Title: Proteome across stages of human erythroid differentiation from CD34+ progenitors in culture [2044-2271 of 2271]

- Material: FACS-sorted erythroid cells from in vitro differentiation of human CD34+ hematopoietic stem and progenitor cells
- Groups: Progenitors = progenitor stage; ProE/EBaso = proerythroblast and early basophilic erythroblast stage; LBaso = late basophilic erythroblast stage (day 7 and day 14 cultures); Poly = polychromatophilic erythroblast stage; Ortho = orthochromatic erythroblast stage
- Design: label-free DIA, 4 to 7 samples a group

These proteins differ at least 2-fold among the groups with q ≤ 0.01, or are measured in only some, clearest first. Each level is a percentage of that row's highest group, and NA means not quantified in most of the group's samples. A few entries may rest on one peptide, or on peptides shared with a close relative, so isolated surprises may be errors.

gene_name	accession	name	Progenitors	ProE/EBaso	LBaso	Poly	Ortho
CASP10	Q92851	Caspase-10	100	82	75	51	49
SMPDL3B	Q92485	Acid sphingomyelinase-like phosphodiesterase 3b	100	36	NA	NA	NA
IL4R	P24394	Interleukin-4 receptor subunit alpha	100	37	NA	NA	NA
KHNYN	O15037	Protein KHNYN	50	51	57	80	100
WNT7B	P56706	Protein Wnt-7b	50	60	59	72	100
MSTO1	Q9BUK6	Protein misato homolog 1	100	88	86	51	44
ITPK1	Q13572	Inositol-tetrakisphosphate 1-kinase	100	75	55	29	43
PLEKHF2	Q9H8W4	Pleckstrin homology domain-containing family F member 2	42	45	54	76	100
ABCB7	O75027	Iron-sulfur clusters transporter ABCB7, mitochondrial	50	54	66	88	100
SLC25A46	Q96AG3	Mitochondrial outer membrane protein SLC25A46	43	41	48	68	100
PHACTR4	Q8IZ21	Phosphatase and actin regulator 4	100	79	74	80	47
INTS9	Q9NV88	Integrator complex subunit 9	100	86	72	57	44
PHF12	C9J9G2	Isoform of Q96QT6, PHD finger protein 12	32	55	53	66	100
TSPAN6	O43657	Tetraspanin-6	76	100	90	62	49
RIOX2	Q8IUF8	Ribosomal oxygenase 2	100	93	68	49	NA
WDR3	Q9UNX4	WD repeat-containing protein 3	100	95	90	61	47
PRDM2	Q13029	PR domain zinc finger protein 2	100	37	NA	NA	NA
SAAL1	Q96ER3	Protein SAAL1	77	85	100	79	49
NEU3	Q9UQ49	Sialidase-3	75	100	72	46	NA
TROAP	Q12815	Tastin	NA	48	81	100	NA
SIKE1	Q9BRV8	Suppressor of IKBKE 1	55	46	49	50	100
LNX2	Q8N448	Ligand of Numb protein X 2	47	46	43	43	100
RAB43	Q86YS6	Ras-related protein Rab-43	46	89	88	92	100
GCSH	P23434	Glycine cleavage system H protein, mitochondrial	100	72	49	44	53
DIPK2A	Q8NDZ4	Divergent protein kinase domain 2A	100	70	51	45	91
SLC16A3	O15427	Monocarboxylate transporter 4	100	46	36	42	37
NFKB2	Q00653	Nuclear factor NF-kappa-B p100 subunit	100	64	51	39	45
URGCP	Q8TCY9	Up-regulator of cell proliferation	44	45	47	62	100
CSNK1D	P48730	Casein kinase I isoform delta	91	100	100	62	45
EXD2	Q9NVH0	Exonuclease 3'-5' domain-containing protein 2	100	84	63	49	NA
KIF14	Q15058	Kinesin-like protein KIF14	99	100	80	64	45
BCAS3	Q9H6U6	BCAS3 microtubule associated cell migration factor	51	43	53	69	100
TRIM44	Q96DX7	Tripartite motif-containing protein 44	100	57	42	NA	NA
SFXN4	Q6P4A7	Sideroflexin-4	33	34	31	38	100
PLA2G12A	Q9BZM1	Group XIIA secretory phospholipase A2	53	91	100	43	NA
LRRC41	A0A0B4J2G4	Isoform of Q15345, Leucine-rich repeat-containing protein 41	100	81	71	44	51
TCTN3	Q6NUS6	Tectonic-3	100	69	49	NA	NA
SESN2	P58004	Sestrin-2	NA	43	100	NA	NA
IQSEC2	Q5JU85	IQ motif and SEC7 domain-containing protein 2	95	100	67	53	43
EPG5	Q9HCE0	Ectopic P granules protein 5 homolog	36	37	56	47	100
LIN9	Q5TKA1	Protein lin-9 homolog	55	71	79	100	46
RTL8C/RTL8B/RTL8A	A6ZKI3	Retrotransposon Gag-like protein 8C	45	82	97	100	NA
ALDH2	P05091	Aldehyde dehydrogenase, mitochondrial	48	72	95	92	100
LDHD	Q86WU2	Probable D-lactate dehydrogenase, mitochondrial	100	69	34	NA	NA
PCYOX1L	Q8NBM8	Prenylcysteine oxidase 1-like	53	43	50	53	100
APPL1	Q9UKG1	DCC-interacting protein 13-alpha	55	41	60	90	100
MBLAC1	A4D2B0	Metallo-beta-lactamase domain-containing protein 1	49	58	100	98	NA
ROMO1	P60602	Reactive oxygen species modulator 1	97	100	83	48	36
KBTBD8	Q8NFY9	Kelch repeat and BTB domain-containing protein 8	45	64	90	95	100
TM7SF3	Q9NS93	Transmembrane 7 superfamily member 3	49	41	39	76	100
PARP4	Q9UKK3	Protein mono-ADP-ribosyltransferase PARP4	100	83	39	36	NA
MRPL32	Q9BYC8	Large ribosomal subunit protein bL32m	51	50	45	41	100
RPS6KA5	O75582	Ribosomal protein S6 kinase alpha-5	51	45	51	55	100
SUPT7L	O94864	STAGA complex 65 subunit gamma	90	100	63	40	NA
GPR107	G5E994	Isoform of Q5VW38, G protein-coupled receptor 107, isoform CRA_c	100	95	72	47	34
EPM2AIP1	Q7L775	EPM2A-interacting protein 1	53	37	48	59	100
P4HA1	P13674	Prolyl 4-hydroxylase subunit alpha-1	100	70	48	50	38
NCOR2	Q9Y618	Nuclear receptor corepressor 2	100	75	61	44	NA
APH1A	Q96BI3	Gamma-secretase subunit APH-1A	100	80	99	66	44
TTC21B	Q7Z4L5	Tetratricopeptide repeat protein 21B	41	46	58	53	100
AKT2	P31751	RAC-beta serine/threonine-protein kinase	72	91	100	64	41
HBP1	O60381	HMG box-containing protein 1	NA	NA	NA	46	100
CST3	P01034	Cystatin-C	100	42	40	NA	NA
C15orf40	Q8WUR7	UPF0235 protein C15orf40	48	48	53	60	100
DHPS	P49366	Deoxyhypusine synthase	94	89	100	85	48
RING1	Q06587	E3 ubiquitin-protein ligase RING1	84	100	94	92	49
IL10RB	Q08334	Interleukin-10 receptor subunit beta	94	100	77	45	NA
MPI	P34949	Mannose-6-phosphate isomerase	100	69	43	53	56
AURKAIP1	Q9NWT8	Small ribosomal subunit protein mS38	92	100	85	62	46
GMDS	O60547	GDP-mannose 4,6 dehydratase	100	62	55	46	63
ANAPC13	Q9BS18	Anaphase-promoting complex subunit 13	80	100	98	73	45
MAFF	Q9ULX9	Transcription factor MafF	37	NA	NA	NA	100
ELMO2	Q96JJ3	Engulfment and cell motility protein 2	100	39	NA	NA	NA
LRRC42	Q9Y546	Leucine-rich repeat-containing protein 42	59	79	100	44	NA
KLHL11	Q9NVR0	Kelch-like protein 11	100	81	51	49	NA
KRAS	P01116	GTPase KRas	54	48	63	78	100
DIAPH3	Q9NSV4	Protein diaphanous homolog 3	46	54	76	100	69
CDK8	P49336	Cyclin-dependent kinase 8	97	98	100	72	44
TNFAIP8	O95379	Tumor necrosis factor alpha-induced protein 8	100	48	49	62	57
ARHGAP5	Q13017	Rho GTPase-activating protein 5	100	77	63	35	NA
NCBP2AS2	Q69YL0	Protein NCBP2AS2	100	81	57	43	NA
ING3	Q9NXR8	Inhibitor of growth protein 3	41	58	59	71	100
ATRN	O75882	Attractin	100	78	67	47	61
SKP2	Q13309	S-phase kinase-associated protein 2	100	89	27	NA	NA
OSTF1	Q92882	Osteoclast-stimulating factor 1	100	62	62	55	42
GIPC1	O14908	PDZ domain-containing protein GIPC1	100	70	49	NA	NA
SNIP1	Q8TAD8	Smad nuclear-interacting protein 1	100	79	63	49	53
UTP15	Q8TED0	U3 small nucleolar RNA-associated protein 15 homolog	100	88	89	70	45
NSMCE4A	Q9NXX6	Non-structural maintenance of chromosomes element 4 homolog A	49	55	61	65	100
PIK3R2	O00459	Phosphatidylinositol 3-kinase regulatory subunit beta	49	87	100	78	48
POLR1H	Q9P1U0	DNA-directed RNA polymerase I subunit RPA12	38	42	68	67	100
NHLRC3	Q5JS37	NHL repeat-containing protein 3	100	35	34	NA	NA
ZFAND5	O76080	AN1-type zinc finger protein 5	100	82	57	44	79
CCDC28B	Q9BUN5	Coiled-coil domain-containing protein 28B	92	100	93	41	NA
KIAA0930	Q6ICG6	Uncharacterized protein KIAA0930	48	58	58	64	100
CDC123	O75794	Translation initiation factor eIF2 assembly protein	100	89	82	42	NA
WDTC1	Q8N5D0	WD and tetratricopeptide repeats protein 1	48	51	66	100	97
SURF2	Q15527	Surfeit locus protein 2	100	90	76	47	NA
IAH1	Q2TAA2	Isoamyl acetate-hydrolyzing esterase 1 homolog	58	44	54	98	100
SLC12A4	Q9UP95	Solute carrier family 12 member 4	40	81	100	97	90
PTCD2	Q8WV60	Pentatricopeptide repeat-containing protein 2, mitochondrial	88	100	84	35	NA
GALNT6	Q8NCL4	Polypeptide N-acetylgalactosaminyltransferase 6	86	100	76	62	47
BOLA3	Q53S33	BolA-like protein 3	45	54	55	56	100
AZI2	Q9H6S1	5-azacytidine-induced protein 2	100	44	44	51	NA
MPHOSPH10	O00566	U3 small nucleolar ribonucleoprotein protein MPP10	100	99	68	96	44
STRIP2	Q9ULQ0	Striatin-interacting protein 2	47	68	85	100	97
VPS35L	Q7Z3J2	VPS35 endosomal protein-sorting factor-like	100	78	84	70	48
GOLM1	Q8NBJ4	Golgi membrane protein 1	19	57	38	100	NA
PIP5K1B	O14986	Phosphatidylinositol 4-phosphate 5-kinase type-1 beta	40	50	65	63	100
QPCTL	Q9NXS2	Glutaminyl-peptide cyclotransferase-like protein	56	35	38	55	100
MARS2	Q96GW9	Methionine--tRNA ligase, mitochondrial	100	93	89	44	NA
MPP7	Q5T2T1	MAGUK p55 subfamily member 7	48	70	68	73	100
ZNF22	P17026	Zinc finger protein 22	100	48	36	43	50
NPM3	O75607	Nucleoplasmin-3	100	89	76	61	44
AACS	Q86V21	Acetoacetyl-CoA synthetase	100	100	88	68	46
EPN1	Q9Y6I3	Epsin-1	52	38	51	69	100
GNL3L	Q9NVN8	Guanine nucleotide-binding protein-like 3-like protein	100	77	68	47	57
NTMT1	Q9BV86	N-terminal Xaa-Pro-Lys N-methyltransferase 1	68	100	89	54	50
ZBTB14	O43829	Zinc finger and BTB domain-containing protein 14	50	47	62	100	NA
ALDH3B1	P43353	Aldehyde dehydrogenase family 3 member B1	42	58	67	87	100
RIOX1	Q9H6W3	Ribosomal oxygenase 1	100	97	92	81	39
MYEF2	Q9P2K5	Myelin expression factor 2	100	51	47	55	NA
ZNF512B	Q96KM6	Zinc finger protein 512B	100	89	64	45	48
UBA52	M0R2S1	Isoform of P62987, Ubiquitin-60S ribosomal protein L40	38	67	77	70	100
TCN2	P20062	Transcobalamin-2	68	100	46	NA	NA
DCTN5	Q9BTE1	Dynactin subunit 5	47	54	62	87	100
HLA-B	P01889	HLA class I histocompatibility antigen, B alpha chain	100	93	88	45	44
FUCA1	P04066	Tissue alpha-L-fucosidase	100	55	48	66	NA
MYCBP2	O75592	E3 ubiquitin-protein ligase MYCBP2	40	80	81	86	100
NAP1L1	P55209	Nucleosome assembly protein 1-like 1	100	67	83	76	49
TEC	P42680	Tyrosine-protein kinase Tec	100	89	69	46	NA
LRIF1	Q5T3J3	Ligand-dependent nuclear receptor-interacting factor 1	53	46	55	73	100
TSPAN31	Q12999	Tetraspanin-31	66	96	100	75	40
TNFRSF10A	O00220	Tumor necrosis factor receptor superfamily member 10A	100	72	48	NA	NA
CPNE8	Q86YQ8	Copine-8	50	95	85	89	100
TMEM141	Q96I45	Transmembrane protein 141	100	84	91	28	NA
BORCS7	Q96B45	BLOC-1-related complex subunit 7	57	64	46	52	100
GFI1B	Q5VTD9	Zinc finger protein Gfi-1b	44	75	74	100	55
IFT81	Q8WYA0	Intraflagellar transport protein 81 homolog	42	57	49	100	NA
PTK2	Q05397	Focal adhesion kinase 1	42	48	59	74	100
VGLL4	Q14135	Transcription cofactor vestigial-like protein 4	100	72	43	NA	NA
NAB2	Q15742	NGFI-A-binding protein 2	100	47	40	NA	NA
APLF	Q8IW19	Aprataxin and PNK-like factor	51	51	49	69	100
KCT2	Q8NC54	Keratinocyte-associated transmembrane protein 2	66	100	90	56	39
CCNH	P51946	Cyclin-H	100	71	59	49	57
CASP8AP2	Q9UKL3	CASP8-associated protein 2	49	47	63	100	NA
STK4	Q13043	Serine/threonine-protein kinase 4	100	47	43	47	47
TTC7B	Q86TV6	Tetratricopeptide repeat protein 7B	42	45	100	NA	NA
TAP1	Q03518	Antigen peptide transporter 1	100	69	64	69	49
PDCD7	Q8N8D1	Programmed cell death protein 7	100	82	53	49	41
AHCYL1	O43865	S-adenosylhomocysteine hydrolase-like protein 1	100	50	51	45	42
SLC38A2	Q96QD8	Sodium-coupled neutral amino acid symporter 2	100	76	75	59	45
SEMA7A	O75326	Semaphorin-7A	85	93	78	45	100
ANKRD44	Q8N8A2	Serine/threonine-protein phosphatase 6 regulatory ankyrin repeat subunit B	100	55	46	57	NA
IDI1	Q13907	Isopentenyl-diphosphate Delta-isomerase 1	95	100	91	53	49
RAB12	Q6IQ22	Ras-related protein Rab-12	45	45	57	79	100
TANC1	Q9C0D5	Protein TANC1	100	67	48	NA	NA
KAT2B	Q92831	Histone acetyltransferase KAT2B	75	48	54	93	100
UAP1L1	Q3KQV9	UDP-N-acetylhexosamine pyrophosphorylase-like protein 1	100	76	60	40	77
SIDT2	Q8NBJ9	SID1 transmembrane family member 2	49	50	61	68	100
TMX4	Q9H1E5	Thioredoxin-related transmembrane protein 4	47	48	96	100	99
ABCC5	O15440	ATP-binding cassette sub-family C member 5	49	100	100	43	46
CCDC86	Q9H6F5	Coiled-coil domain-containing protein 86	100	95	72	57	49
DCTN1	Q14203	Dynactin subunit 1	46	90	92	100	95
KAT2A	Q92830	Histone acetyltransferase KAT2A	100	82	49	NA	NA
FAM50B	Q9Y247	Protein FAM50B	49	65	71	91	100
HEATR3	Q7Z4Q2	HEAT repeat-containing protein 3	100	93	84	51	46
MKI67	P46013	Proliferation marker protein Ki-67	50	58	80	100	82
TRIM38	O00635	E3 ubiquitin-protein ligase TRIM38	59	46	55	60	100
GATAD1	Q8WUU5	GATA zinc finger domain-containing protein 1	100	74	48	NA	NA
PRXL2A	Q9BRX8	Peroxiredoxin-like 2A	100	43	54	NA	NA
XYLT1	Q86Y38	Xylosyltransferase 1	78	45	67	76	100
NOA1	Q8NC60	Nitric oxide-associated protein 1	100	74	49	49	NA
UBN2	Q6ZU65	Ubinuclein-2	76	100	96	56	42
FOCAD	S4R400	Isoform of Q5VW36, Focadhesin	100	85	58	54	45
RAB28	P51157	Ras-related protein Rab-28	61	44	70	90	100
SPRYD7	Q5W111	SPRY domain-containing protein 7	48	62	42	100	NA
NCKAP1	Q9Y2A7	Nck-associated protein 1	93	100	93	45	NA
ABITRAM	Q9NX38	Protein Abitram	100	84	87	48	NA
RELL1	Q8IUW5	RELT-like protein 1	42	66	77	100	NA
FKBP1A	P62942	Peptidyl-prolyl cis-trans isomerase FKBP1A	48	45	76	53	100
MINK1	Q8N4C8	Misshapen-like kinase 1	57	71	81	100	47
IKBIP	Q70UQ0	Inhibitor of nuclear factor kappa-B kinase-interacting protein	100	76	63	47	45
TAX1BP1	Q86VP1	Tax1-binding protein 1	67	100	83	47	50
PLSCR1	O15162	Phospholipid scramblase 1	100	90	99	76	43
WASHC2C	Q9Y4E1	WASH complex subunit 2C	55	44	71	66	100
EMILIN2	Q9BXX0	EMILIN-2	40	80	100	NA	NA
PSMD12	O00232	26S proteasome non-ATPase regulatory subunit 12	49	57	66	79	100
AGPAT5	Q9NUQ2	1-acyl-sn-glycerol-3-phosphate acyltransferase epsilon	47	54	49	45	100
MED18	Q9BUE0	Mediator of RNA polymerase II transcription subunit 18	99	100	94	61	47
POGLUT3	Q7Z4H8	Protein O-glucosyltransferase 3	100	67	53	50	54
MBLAC2	Q68D91	Acyl-coenzyme A thioesterase MBLAC2	78	74	74	100	47
ST3GAL1	Q11201	CMP-N-acetylneuraminate-beta-galactosamide-alpha-2,3-sialyltransferase 1	100	44	NA	NA	NA
MRGBP	Q9NV56	MRG/MORF4L-binding protein	79	72	68	48	100
NEK7	Q8TDX7	Serine/threonine-protein kinase Nek7	100	47	58	71	91
MTG1	Q9BT17	Mitochondrial ribosome-associated GTPase 1	100	83	69	49	NA
SFR1	Q86XK3	Swi5-dependent recombination DNA repair protein 1 homolog	48	86	100	73	NA
LDHA	P00338	L-lactate dehydrogenase A chain	100	85	47	65	67
PI4KB	Q9UBF8	Phosphatidylinositol 4-kinase beta	92	100	95	99	49
ZDHHC6	Q9H6R6	Palmitoyltransferase ZDHHC6	46	85	84	100	NA
DYNC1LI2	O43237	Cytoplasmic dynein 1 light intermediate chain 2	94	98	99	100	48
PIGQ	Q9BRB3	Phosphatidylinositol N-acetylglucosaminyltransferase subunit Q	50	65	83	82	100
SLMAP	Q14BN4	Sarcolemmal membrane-associated protein	85	100	69	96	46
CNOT6	Q9ULM6	CCR4-NOT transcription complex subunit 6	35	56	79	100	NA
LRRC8C	Q8TDW0	Volume-regulated anion channel subunit LRRC8C	100	77	47	NA	NA
GK	P32189	Glycerol kinase	100	53	50	49	70
NOC3L	Q8WTT2	Nucleolar complex protein 3 homolog	100	82	78	58	49
SLC38A7	Q9NVC3	Sodium-coupled neutral amino acid transporter 7	61	67	100	NA	NA
CENPP	Q6IPU0	Centromere protein P	49	52	76	100	71
PAPSS1	O43252	Bifunctional 3'-phosphoadenosine 5'-phosphosulfate synthase 1	29	32	45	100	NA
CRTC3	Q6UUV7	CREB-regulated transcription coactivator 3	100	80	75	73	49
MIF4GD	A9UHW6	MIF4G domain-containing protein	91	100	84	73	48
EEF1A2	Q05639	Elongation factor 1-alpha 2	100	99	73	50	52
DERL2	Q9GZP9	Derlin-2	100	51	50	NA	NA
DDIT3	P35638	DNA damage-inducible transcript 3 protein	NA	NA	NA	49	100
PLEKHA2	Q9HB19	Pleckstrin homology domain-containing family A member 2	49	52	49	90	100
ITCH	Q96J02	E3 ubiquitin-protein ligase Itchy homolog	76	98	100	68	49
SCD	O00767	Stearoyl-CoA desaturase	95	100	54	NA	NA
MCEMP1	Q8IX19	Mast cell-expressed membrane protein 1	21	100	28	NA	NA
PDE4DIP	Q5VU43	Myomegalin	45	100	85	NA	NA
CBX4	O00257	E3 SUMO-protein ligase CBX4	30	61	37	100	NA
C3orf33	Q6P1S2	Protein C3orf33	63	71	100	NA	NA
AUH	Q13825	Methylglutaconyl-CoA hydratase, mitochondrial	52	87	100	NA	NA
ZNF518A	Q6AHZ1	Zinc finger protein 518A	93	100	84	99	NA
HPGDS	O60760	Hematopoietic prostaglandin D synthase	100	NA	NA	NA	NA
RNASE3	P12724	Eosinophil cationic protein	100	NA	NA	NA	NA
LTC4S	Q16873	Leukotriene C4 synthase	100	NA	NA	NA	NA
RILPL2	Q969X0	RILP-like protein 2	100	NA	NA	NA	NA